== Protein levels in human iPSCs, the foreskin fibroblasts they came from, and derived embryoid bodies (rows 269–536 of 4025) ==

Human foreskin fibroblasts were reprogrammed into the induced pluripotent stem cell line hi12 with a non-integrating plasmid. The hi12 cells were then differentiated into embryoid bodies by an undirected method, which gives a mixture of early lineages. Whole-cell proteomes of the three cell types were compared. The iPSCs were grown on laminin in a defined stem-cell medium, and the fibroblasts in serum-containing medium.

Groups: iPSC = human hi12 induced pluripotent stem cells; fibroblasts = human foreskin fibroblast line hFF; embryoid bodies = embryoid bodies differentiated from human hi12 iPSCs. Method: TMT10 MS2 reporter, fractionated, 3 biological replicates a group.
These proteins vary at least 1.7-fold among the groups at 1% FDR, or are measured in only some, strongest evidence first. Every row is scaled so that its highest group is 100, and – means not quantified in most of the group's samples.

• APOL2 [Q9BQE5]  iPSC = 22, fibroblasts = 100, embryoid bodies = 11
• MSI1 [O43347]  iPSC = 20, fibroblasts = 12, embryoid bodies = 100
• IFIT2 [P09913]  iPSC = 8, fibroblasts = 100, embryoid bodies = 12
• AK5 [Q9Y6K8]  iPSC = 14, fibroblasts = 100, embryoid bodies = 12
• SH2D4A [Q9H788]  iPSC = 16, fibroblasts = 100, embryoid bodies = 13
• NEK7 [Q8TDX7]  iPSC = 11, fibroblasts = 100, embryoid bodies = 13
• PARVA [Q9NVD7]  iPSC = 14, fibroblasts = 100, embryoid bodies = 25
• EPHA4 [P54764]  iPSC = 13, fibroblasts = 29, embryoid bodies = 100
• SYNC [Q9H7C4]  iPSC = 16, fibroblasts = 100, embryoid bodies = 13
• FAM124A [Q86V42]  iPSC = 100, fibroblasts = 8, embryoid bodies = 25
• SNX9 [Q9Y5X1]  iPSC = 21, fibroblasts = 100, embryoid bodies = 15
• PTBP2 [Q9UKA9]  iPSC = 65, fibroblasts = 14, embryoid bodies = 100
• CRIP1 [P50238]  iPSC = 12, fibroblasts = 100, embryoid bodies = 46
• C1S [P09871]  iPSC = 11, fibroblasts = 100, embryoid bodies = 9
• SGCE [A0A2R8Y7Q5]  iPSC = 15, fibroblasts = 100, embryoid bodies = 14
• NR2F2/NR2F1 [P24468]  iPSC = 11, fibroblasts = 100, embryoid bodies = 53
• CYP2S1 [Q96SQ9]  iPSC = 100, fibroblasts = 13, embryoid bodies = 29
• CA14 [Q9ULX7]  iPSC = 58, fibroblasts = 10, embryoid bodies = 100
• CERCAM [Q5T4B2]  iPSC = 10, fibroblasts = 100, embryoid bodies = 14
• TMEFF1 [Q8IYR6]  iPSC = 82, fibroblasts = 10, embryoid bodies = 100
• TSPO [P30536]  iPSC = 11, fibroblasts = 100, embryoid bodies = 9
• WNT8B [Q93098]  iPSC = 9, fibroblasts = 7, embryoid bodies = 100
• PALLD [Q8WX93]  iPSC = 13, fibroblasts = 100, embryoid bodies = 50
• CBR3 [O75828]  iPSC = 18, fibroblasts = 100, embryoid bodies = 12
• DCBLD1 [Q8N8Z6]  iPSC = 19, fibroblasts = 100, embryoid bodies = 10
• CHD7 [Q9P2D1]  iPSC = 50, fibroblasts = 16, embryoid bodies = 100
• ICAM1 [P05362]  iPSC = 13, fibroblasts = 100, embryoid bodies = 16
• CGN [Q9P2M7]  iPSC = 100, fibroblasts = 15, embryoid bodies = 47
• PCDHGB5 [Q9Y5G0]  iPSC = 15, fibroblasts = 100, embryoid bodies = 13
• DDR2 [Q16832]  iPSC = 13, fibroblasts = 100, embryoid bodies = 13
• ZNF90 [Q03938]  iPSC = 100, fibroblasts = 10, embryoid bodies = 32
• NCEH1 [Q6PIU2]  iPSC = 10, fibroblasts = 100, embryoid bodies = 12
• DCAF15 [Q66K64]  iPSC = 100, fibroblasts = 8, embryoid bodies = 92
• HMGCS1 [Q01581]  iPSC = 100, fibroblasts = 14, embryoid bodies = 50
• PLXDC2 [Q6UX71]  iPSC = 97, fibroblasts = 11, embryoid bodies = 100
• FMNL1 [K7EK60]  iPSC = 15, fibroblasts = 100, embryoid bodies = 12
• TSPAN4 [O14817]  iPSC = 18, fibroblasts = 100, embryoid bodies = 12
• DTX3L [Q8TDB6]  iPSC = 23, fibroblasts = 100, embryoid bodies = 7
• PRNP [P04156]  iPSC = 8, fibroblasts = 100, embryoid bodies = 9
• SOX9 [P48436]  iPSC = 11, fibroblasts = 13, embryoid bodies = 100
• HERC5 [Q9UII4]  iPSC = 100, fibroblasts = 6, embryoid bodies = 33
• DACH1 [Q9UI36]  iPSC = 11, fibroblasts = 14, embryoid bodies = 100
• FYCO1 [Q9BQS8]  iPSC = 19, fibroblasts = 100, embryoid bodies = 13
• PARP4 [Q9UKK3]  iPSC = 18, fibroblasts = 100, embryoid bodies = 14
• ANXA5 [P08758]  iPSC = 17, fibroblasts = 100, embryoid bodies = 21
• EHBP1L1 [Q8N3D4]  iPSC = 11, fibroblasts = 100, embryoid bodies = 14
• ADAM9 [Q13443]  iPSC = 13, fibroblasts = 100, embryoid bodies = 16
• SULF1 [Q8IWU6]  iPSC = 14, fibroblasts = 100, embryoid bodies = 28
• MYLK [Q15746]  iPSC = 9, fibroblasts = 100, embryoid bodies = 13
• DCX [O43602]  iPSC = 65, fibroblasts = 12, embryoid bodies = 100
• DOCK4 [Q8N1I0]  iPSC = 68, fibroblasts = 11, embryoid bodies = 100
• ANXA2/ANXA2P2 [P07355]  iPSC = 16, fibroblasts = 100, embryoid bodies = 21
• FLNC [Q14315]  iPSC = 15, fibroblasts = 100, embryoid bodies = 27
• FHL2 [Q14192]  iPSC = 19, fibroblasts = 100, embryoid bodies = 16
• ZNF423 [Q2M1K9]  iPSC = 56, fibroblasts = 10, embryoid bodies = 100
• S100A6 [P06703]  iPSC = 6, fibroblasts = 100, embryoid bodies = 7
• UACA [Q9BZF9]  iPSC = 15, fibroblasts = 100, embryoid bodies = 22
• MICAL2 [O94851]  iPSC = 12, fibroblasts = 100, embryoid bodies = 13
• NIBAN1 [Q9BZQ8]  iPSC = 28, fibroblasts = 100, embryoid bodies = 13
• CTSA [P10619]  iPSC = 14, fibroblasts = 100, embryoid bodies = 14
• SP110 [Q9HB58]  iPSC = 55, fibroblasts = 100, embryoid bodies = 12
• FILIP1L [Q4L180]  iPSC = 12, fibroblasts = 100, embryoid bodies = 27
• HELLS [Q9NRZ9]  iPSC = 100, fibroblasts = 16, embryoid bodies = 67
• SALL2 [Q9Y467]  iPSC = 100, fibroblasts = 14, embryoid bodies = 66
• PODN [Q7Z5L7]  iPSC = 12, fibroblasts = 100, embryoid bodies = 9
• COL16A1 [Q07092]  iPSC = 9, fibroblasts = 100, embryoid bodies = 7
• FRMD6 [Q96NE9]  iPSC = 15, fibroblasts = 100, embryoid bodies = 15
• IKBIP [Q70UQ0]  iPSC = 12, fibroblasts = 100, embryoid bodies = 20
• HLA-C [P10321]  iPSC = 27, fibroblasts = 100, embryoid bodies = 16
• DCN [P07585]  iPSC = 9, fibroblasts = 100, embryoid bodies = 13
• NDRG2 [Q9UN36]  iPSC = 62, fibroblasts = 12, embryoid bodies = 100
• DAB2 [P98082]  iPSC = 14, fibroblasts = 100, embryoid bodies = 12
• MET [P08581]  iPSC = 30, fibroblasts = 100, embryoid bodies = 6
• TTC39C [Q8N584]  iPSC = 100, fibroblasts = 74, embryoid bodies = 14
• PAPSS2 [O95340]  iPSC = 20, fibroblasts = 100, embryoid bodies = 15
• APPL2 [Q8NEU8]  iPSC = 16, fibroblasts = 100, embryoid bodies = 22
• ACSL1 [P33121]  iPSC = 28, fibroblasts = 100, embryoid bodies = 15
• TMOD2 [Q9NZR1]  iPSC = 11, fibroblasts = 100, embryoid bodies = 13
• RUNX1 [Q01196]  iPSC = 10, fibroblasts = 100, embryoid bodies = 12
• GLIPR2 [Q9H4G4]  iPSC = 14, fibroblasts = 100, embryoid bodies = 35
• LTBR [P36941]  iPSC = –, fibroblasts = 100, embryoid bodies = 4
• CCDC9B [Q6ZUT6]  iPSC = 7, fibroblasts = 100, embryoid bodies = 6
• ARHGAP29 [Q52LW3]  iPSC = 14, fibroblasts = 100, embryoid bodies = 28
• COL15A1 [P39059]  iPSC = 9, fibroblasts = 100, embryoid bodies = 15
• CDH13 [P55290]  iPSC = 11, fibroblasts = 100, embryoid bodies = 17
• THBS2 [P35442]  iPSC = 17, fibroblasts = 100, embryoid bodies = 17
• EML2 [O95834]  iPSC = 17, fibroblasts = 100, embryoid bodies = 16
• SALL3 [Q9BXA9]  iPSC = 52, fibroblasts = 15, embryoid bodies = 100
• AHR [P35869]  iPSC = 13, fibroblasts = 100, embryoid bodies = 18
• RAB32 [Q13637]  iPSC = 11, fibroblasts = 100, embryoid bodies = 11
• IFIT1 [P09914]  iPSC = 15, fibroblasts = 100, embryoid bodies = 20
• OAS3 [Q9Y6K5]  iPSC = 15, fibroblasts = 100, embryoid bodies = 10
• SERPINB6 [P35237]  iPSC = 17, fibroblasts = 100, embryoid bodies = 15
• ATL3 [Q6DD88]  iPSC = 14, fibroblasts = 100, embryoid bodies = 13
• CAVIN3 [Q969G5]  iPSC = 14, fibroblasts = 100, embryoid bodies = 12
• MAP2 [P11137]  iPSC = 15, fibroblasts = 21, embryoid bodies = 100
• CD99 [P14209]  iPSC = 12, fibroblasts = 100, embryoid bodies = 18
• LEF1 [Q9UJU2]  iPSC = 6, fibroblasts = 11, embryoid bodies = 100
• C6orf132 [Q5T0Z8]  iPSC = 100, fibroblasts = 10, embryoid bodies = 18
• RECK [O95980]  iPSC = 10, fibroblasts = 100, embryoid bodies = 10
• SCD5 [Q86SK9]  iPSC = 8, fibroblasts = 74, embryoid bodies = 100
• ZNF589 [Q86UQ0]  iPSC = 100, fibroblasts = 10, embryoid bodies = 53
• SLFN5 [Q08AF3]  iPSC = 14, fibroblasts = 100, embryoid bodies = 17
• LTBP1 [Q14766]  iPSC = 18, fibroblasts = 100, embryoid bodies = 16
• CPT1A [P50416]  iPSC = 14, fibroblasts = 100, embryoid bodies = 8
• KRT7 [P08729]  iPSC = 14, fibroblasts = 100, embryoid bodies = 14
• IGF2BP1 [Q9NZI8]  iPSC = 74, fibroblasts = 15, embryoid bodies = 100
• SERPINE2 [P07093]  iPSC = 14, fibroblasts = 100, embryoid bodies = 18
• ANXA6 [P08133]  iPSC = 18, fibroblasts = 100, embryoid bodies = 32
• LNPEP [Q9UIQ6]  iPSC = 15, fibroblasts = 100, embryoid bodies = 25
• ANXA1 [P04083]  iPSC = 13, fibroblasts = 100, embryoid bodies = 36
• UGGT2 [Q9NYU1]  iPSC = 14, fibroblasts = 100, embryoid bodies = 14
• BICC1 [Q9H694]  iPSC = 16, fibroblasts = 100, embryoid bodies = 11
• OXTR [P30559]  iPSC = 9, fibroblasts = 100, embryoid bodies = 9
• ANXA3 [P12429]  iPSC = 100, fibroblasts = 15, embryoid bodies = 78
• LLGL2 [Q6P1M3]  iPSC = 100, fibroblasts = 10, embryoid bodies = 50
• GPC4 [O75487]  iPSC = 100, fibroblasts = 18, embryoid bodies = 36
• SH3BGRL3 [Q9H299]  iPSC = 17, fibroblasts = 100, embryoid bodies = 29
• FNBP1L [Q5T0N5]  iPSC = 100, fibroblasts = 18, embryoid bodies = 80
• GNS [P15586]  iPSC = 17, fibroblasts = 100, embryoid bodies = 30
• SYN1 [P17600]  iPSC = 100, fibroblasts = 8, embryoid bodies = 31
• SCARB2 [Q14108]  iPSC = 15, fibroblasts = 100, embryoid bodies = 23
• LSAMP [Q13449]  iPSC = 16, fibroblasts = 59, embryoid bodies = 100
• SYNPO2 [Q9UMS6]  iPSC = 12, fibroblasts = 100, embryoid bodies = 11
• CRYM [Q14894]  iPSC = 100, fibroblasts = 8, embryoid bodies = 47
• GSTO1 [P78417]  iPSC = 14, fibroblasts = 100, embryoid bodies = 19
• NFIC [P08651]  iPSC = 14, fibroblasts = 100, embryoid bodies = 8
• PARP14 [Q460N5]  iPSC = 46, fibroblasts = 100, embryoid bodies = 15
• CRYAB [P02511]  iPSC = 11, fibroblasts = 100, embryoid bodies = 26
• CKAP4 [Q07065]  iPSC = 18, fibroblasts = 100, embryoid bodies = 34
• TNFRSF12A [Q9NP84]  iPSC = 16, fibroblasts = 100, embryoid bodies = 23
• TRIM6 [Q9C030]  iPSC = 100, fibroblasts = 13, embryoid bodies = 21
• MYO1C [O00159]  iPSC = 21, fibroblasts = 100, embryoid bodies = 19
• NNMT [P40261]  iPSC = 10, fibroblasts = 100, embryoid bodies = 8
• ZMYM2 [Q9UBW7]  iPSC = 100, fibroblasts = 18, embryoid bodies = 99
• EPHA1 [P21709]  iPSC = 100, fibroblasts = 17, embryoid bodies = 21
• DNMT3A [Q9Y6K1]  iPSC = 100, fibroblasts = 16, embryoid bodies = 73
• GSTM3 [P21266]  iPSC = 14, fibroblasts = 100, embryoid bodies = 30
• GNG12 [Q9UBI6]  iPSC = 21, fibroblasts = 100, embryoid bodies = 18
• TNFRSF11B [O00300]  iPSC = 9, fibroblasts = 100, embryoid bodies = 9
• PPM1H [Q9ULR3]  iPSC = 100, fibroblasts = 4, embryoid bodies = 60
• RHOBTB3 [O94955]  iPSC = 10, fibroblasts = 100, embryoid bodies = 18
• ANK3 [Q12955]  iPSC = 100, fibroblasts = 16, embryoid bodies = 62
• CSRP1 [P21291]  iPSC = 14, fibroblasts = 100, embryoid bodies = 16
• LAMA5 [O15230]  iPSC = 100, fibroblasts = 16, embryoid bodies = 19
• ITGA4 [P13612]  iPSC = 10, fibroblasts = 100, embryoid bodies = 17
• MMP2 [P08253]  iPSC = 16, fibroblasts = 100, embryoid bodies = 17
• NFKB1 [P19838]  iPSC = 16, fibroblasts = 100, embryoid bodies = 20
• CAMSAP3 [Q9P1Y5]  iPSC = 100, fibroblasts = 10, embryoid bodies = 75
• ADGRL3 [Q9HAR2]  iPSC = 16, fibroblasts = 15, embryoid bodies = 100
• CCNB1 [P14635]  iPSC = 100, fibroblasts = 19, embryoid bodies = 67
• BGN [P21810]  iPSC = 12, fibroblasts = 100, embryoid bodies = 10
• PRKCE/PRKCH [Q02156]  iPSC = 10, fibroblasts = 100, embryoid bodies = 25
• JARID2 [Q92833]  iPSC = 100, fibroblasts = 16, embryoid bodies = 28
• INF2 [Q27J81]  iPSC = 20, fibroblasts = 100, embryoid bodies = 25
• CRB2 [Q5IJ48]  iPSC = 12, fibroblasts = 10, embryoid bodies = 100
• RBM47 [A0AV96]  iPSC = 100, fibroblasts = 17, embryoid bodies = 23
• GFRA1 [P56159]  iPSC = 14, fibroblasts = 100, embryoid bodies = 28
• ABHD14B [Q96IU4]  iPSC = 13, fibroblasts = 100, embryoid bodies = 15
• AKR1C3 [P42330]  iPSC = 22, fibroblasts = 100, embryoid bodies = 12
• CRAT [P43155]  iPSC = 13, fibroblasts = 100, embryoid bodies = 34
• GRB7 [Q14451]  iPSC = 100, fibroblasts = 8, embryoid bodies = 26
• OTX2 [P32243]  iPSC = 43, fibroblasts = 10, embryoid bodies = 100
• ISYNA1 [Q9NPH2]  iPSC = 45, fibroblasts = 19, embryoid bodies = 100
• GBA1 [P04062]  iPSC = 19, fibroblasts = 100, embryoid bodies = 23
• S100A13 [Q99584]  iPSC = 20, fibroblasts = 100, embryoid bodies = 38
• CALU [O43852]  iPSC = 16, fibroblasts = 100, embryoid bodies = 18
• ARMC9 [Q7Z3E5]  iPSC = 17, fibroblasts = 100, embryoid bodies = 17
• L1RE1 [Q9UN81]  iPSC = 100, fibroblasts = 19, embryoid bodies = 30
• GLIPR1 [P48060]  iPSC = 12, fibroblasts = 100, embryoid bodies = 14
• TFPI2 [P48307]  iPSC = 12, fibroblasts = 100, embryoid bodies = 7
• MYL4 [P12829]  iPSC = 12, fibroblasts = 7, embryoid bodies = 100
• SH3BGRL2 [Q9UJC5]  iPSC = 47, fibroblasts = 10, embryoid bodies = 100
• EFEMP2 [O95967]  iPSC = 14, fibroblasts = 100, embryoid bodies = 11
• GYG2 [O15488]  iPSC = 100, fibroblasts = 12, embryoid bodies = 83
• SETD7 [Q8WTS6]  iPSC = 14, fibroblasts = 100, embryoid bodies = 30
• SH3PXD2A [Q5TCZ1]  iPSC = 17, fibroblasts = 100, embryoid bodies = 17
• SALL4 [Q9UJQ4]  iPSC = 100, fibroblasts = 20, embryoid bodies = 83
• STBD1 [O95210]  iPSC = 18, fibroblasts = 100, embryoid bodies = 21
• TLN1 [Q9Y490]  iPSC = 21, fibroblasts = 100, embryoid bodies = 26
• ZC4H2 [Q9NQZ6]  iPSC = 100, fibroblasts = 13, embryoid bodies = 62
• CTBS [Q01459]  iPSC = 15, fibroblasts = 100, embryoid bodies = 23
• GLI3 [P10071]  iPSC = 17, fibroblasts = 23, embryoid bodies = 100
• C11orf96 [Q7Z7L8]  iPSC = 10, fibroblasts = 45, embryoid bodies = 100
• COMT [P21964]  iPSC = 21, fibroblasts = 100, embryoid bodies = 16
• S100A16 [Q96FQ6]  iPSC = 13, fibroblasts = 100, embryoid bodies = 20
• SLC16A10 [Q8TF71]  iPSC = 100, fibroblasts = 16, embryoid bodies = 46
• DLC1 [Q96QB1]  iPSC = 12, fibroblasts = 100, embryoid bodies = 18
• CTSZ [Q9UBR2]  iPSC = 18, fibroblasts = 100, embryoid bodies = 25
• GSTK1 [Q9Y2Q3]  iPSC = 17, fibroblasts = 100, embryoid bodies = 27
• FAM169A [Q9Y6X4]  iPSC = 100, fibroblasts = 10, embryoid bodies = 49
• CFL2 [Q9Y281]  iPSC = 16, fibroblasts = 100, embryoid bodies = 22
• IMPA2 [O14732]  iPSC = 100, fibroblasts = 15, embryoid bodies = 90
• ANKRD13A [Q8IZ07]  iPSC = 14, fibroblasts = 100, embryoid bodies = 14
• PCBP4 [P57723]  iPSC = 13, fibroblasts = 38, embryoid bodies = 100
• MDN1 [Q9NU22]  iPSC = 100, fibroblasts = 20, embryoid bodies = 55
• PROM1 [O43490]  iPSC = 100, fibroblasts = 10, embryoid bodies = 60
• B2M [P61769]  iPSC = 17, fibroblasts = 100, embryoid bodies = 13
• TEX264 [Q9Y6I9]  iPSC = 23, fibroblasts = 100, embryoid bodies = 15
• NOL3 [O60936]  iPSC = 11, fibroblasts = 100, embryoid bodies = 11
• EEA1 [Q15075]  iPSC = 21, fibroblasts = 100, embryoid bodies = 23
• NFASC [O94856]  iPSC = 24, fibroblasts = 100, embryoid bodies = 16
• APOE [P02649]  iPSC = 100, fibroblasts = 17, embryoid bodies = 53
• ASAP1 [Q9ULH1]  iPSC = 15, fibroblasts = 100, embryoid bodies = 23
• FNDC3B [Q53EP0]  iPSC = 19, fibroblasts = 100, embryoid bodies = 28
• MYSM1 [Q5VVJ2]  iPSC = 100, fibroblasts = 15, embryoid bodies = 40
• ZNF503 [Q96F45]  iPSC = 5, fibroblasts = 26, embryoid bodies = 100
• GYPC [P04921]  iPSC = 11, fibroblasts = 100, embryoid bodies = 25
• CEBPD [P49716]  iPSC = 11, fibroblasts = 100, embryoid bodies = 13
• AIF1L [Q9BQI0]  iPSC = 100, fibroblasts = 12, embryoid bodies = 78
• RTKN [Q9BST9]  iPSC = 100, fibroblasts = 15, embryoid bodies = 56
• PALM2AKAP2 [Q9Y2D5]  iPSC = 19, fibroblasts = 100, embryoid bodies = 25
• A1BG [P04217]  iPSC = 100, fibroblasts = 14, embryoid bodies = 20
• H6PD [O95479]  iPSC = 19, fibroblasts = 100, embryoid bodies = 28
• GAS6 [Q14393]  iPSC = 14, fibroblasts = 100, embryoid bodies = 15
• E2F5 [Q15329]  iPSC = 77, fibroblasts = 13, embryoid bodies = 100
• NR6A1 [Q15406]  iPSC = 32, fibroblasts = 15, embryoid bodies = 100
• HOOK3 [Q86VS8]  iPSC = 20, fibroblasts = 100, embryoid bodies = 40
• CCDC88C [Q9P219]  iPSC = 100, fibroblasts = 17, embryoid bodies = 84
• EPPK1 [P58107]  iPSC = 100, fibroblasts = 19, embryoid bodies = 70
• UAP1L1 [Q3KQV9]  iPSC = 13, fibroblasts = 100, embryoid bodies = 10
• TGFBR2 [P37173]  iPSC = 21, fibroblasts = 100, embryoid bodies = 19
• ATP8B1 [O43520]  iPSC = 14, fibroblasts = 100, embryoid bodies = 15
• SNCA [P37840]  iPSC = 36, fibroblasts = 19, embryoid bodies = 100
• ARHGEF16 [Q5VV41]  iPSC = 100, fibroblasts = 16, embryoid bodies = 51
• RCC2 [Q9P258]  iPSC = 100, fibroblasts = 20, embryoid bodies = 70
• TCEAL2 [Q9H3H9]  iPSC = 100, fibroblasts = 4, embryoid bodies = 50
• BCAR3 [O75815]  iPSC = 18, fibroblasts = 100, embryoid bodies = 54
• PHLDA2 [Q53GA4]  iPSC = 14, fibroblasts = 100, embryoid bodies = 23
• EMILIN2 [Q9BXX0]  iPSC = 12, fibroblasts = 100, embryoid bodies = 19
• GSN [P06396]  iPSC = 13, fibroblasts = 100, embryoid bodies = 23
• ZNF219 [Q9P2Y4]  iPSC = 47, fibroblasts = 12, embryoid bodies = 100
• CLIC6 [Q96NY7]  iPSC = 12, fibroblasts = 15, embryoid bodies = 100
• TSPAN3 [O60637]  iPSC = 16, fibroblasts = 100, embryoid bodies = 20
• ANTXR1 [Q9H6X2]  iPSC = 17, fibroblasts = 100, embryoid bodies = 22
• DIAPH2 [O60879]  iPSC = 20, fibroblasts = 100, embryoid bodies = 33
• TRIM24 [O15164]  iPSC = 100, fibroblasts = 20, embryoid bodies = 75
• ARG2 [P78540]  iPSC = 90, fibroblasts = 14, embryoid bodies = 100
• PAIP2B [Q9ULR5]  iPSC = 100, fibroblasts = 13, embryoid bodies = 41
• DOCK5 [Q9H7D0]  iPSC = 19, fibroblasts = 100, embryoid bodies = 12
• MORF4L1 [Q9UBU8]  iPSC = 100, fibroblasts = 19, embryoid bodies = 76
• GPC1 [P35052]  iPSC = 19, fibroblasts = 100, embryoid bodies = 20
• TRPV2 [Q9Y5S1]  iPSC = 11, fibroblasts = 100, embryoid bodies = 9
• TIPIN [Q9BVW5]  iPSC = 82, fibroblasts = 18, embryoid bodies = 100
• MYO1D [O94832]  iPSC = 28, fibroblasts = 100, embryoid bodies = 20
• ARL6IP5 [O75915]  iPSC = 16, fibroblasts = 100, embryoid bodies = 23
• ALDH1L1 [O75891]  iPSC = 3, fibroblasts = 100, embryoid bodies = 5
• COL5A2 [P05997]  iPSC = 16, fibroblasts = 100, embryoid bodies = 34
• TOR4A [Q9NXH8]  iPSC = 33, fibroblasts = 100, embryoid bodies = 16
• RLF [Q13129]  iPSC = 100, fibroblasts = 12, embryoid bodies = 88
• RFWD3 [Q6PCD5]  iPSC = 100, fibroblasts = 12, embryoid bodies = 53
• FER [P16591]  iPSC = 15, fibroblasts = 100, embryoid bodies = 27
• FAM114A1 [Q8IWE2]  iPSC = 14, fibroblasts = 100, embryoid bodies = 13
• LAYN [Q6UX15]  iPSC = 16, fibroblasts = 100, embryoid bodies = 16
• UAP1 [Q16222]  iPSC = 22, fibroblasts = 100, embryoid bodies = 27
• STAT1 [P42224]  iPSC = 23, fibroblasts = 100, embryoid bodies = 22
• SRGAP1 [Q7Z6B7]  iPSC = 20, fibroblasts = 100, embryoid bodies = 26
• HLA-A [P04439]  iPSC = 27, fibroblasts = 100, embryoid bodies = 19
• POTEE/POTEF/POTEI/… [Q6S8J3]  iPSC = 100, fibroblasts = 17, embryoid bodies = 15
• IGSF1 [Q8N6C5]  iPSC = 100, fibroblasts = 13, embryoid bodies = 49
• RPS6KA1 [Q15418]  iPSC = 100, fibroblasts = 18, embryoid bodies = 86
• ROR2 [Q01974]  iPSC = 18, fibroblasts = 41, embryoid bodies = 100
• SYNE3 [Q6ZMZ3]  iPSC = 13, fibroblasts = 100, embryoid bodies = 15
• TAGLN2 [P37802]  iPSC = 20, fibroblasts = 100, embryoid bodies = 45
• CYBRD1 [Q53TN4]  iPSC = 11, fibroblasts = 100, embryoid bodies = 7
• TPBG [Q13641]  iPSC = 17, fibroblasts = 43, embryoid bodies = 100
• RAB39B [Q96DA2]  iPSC = 100, fibroblasts = 17, embryoid bodies = 67
• COL3A1 [P02461]  iPSC = 11, fibroblasts = 100, embryoid bodies = 84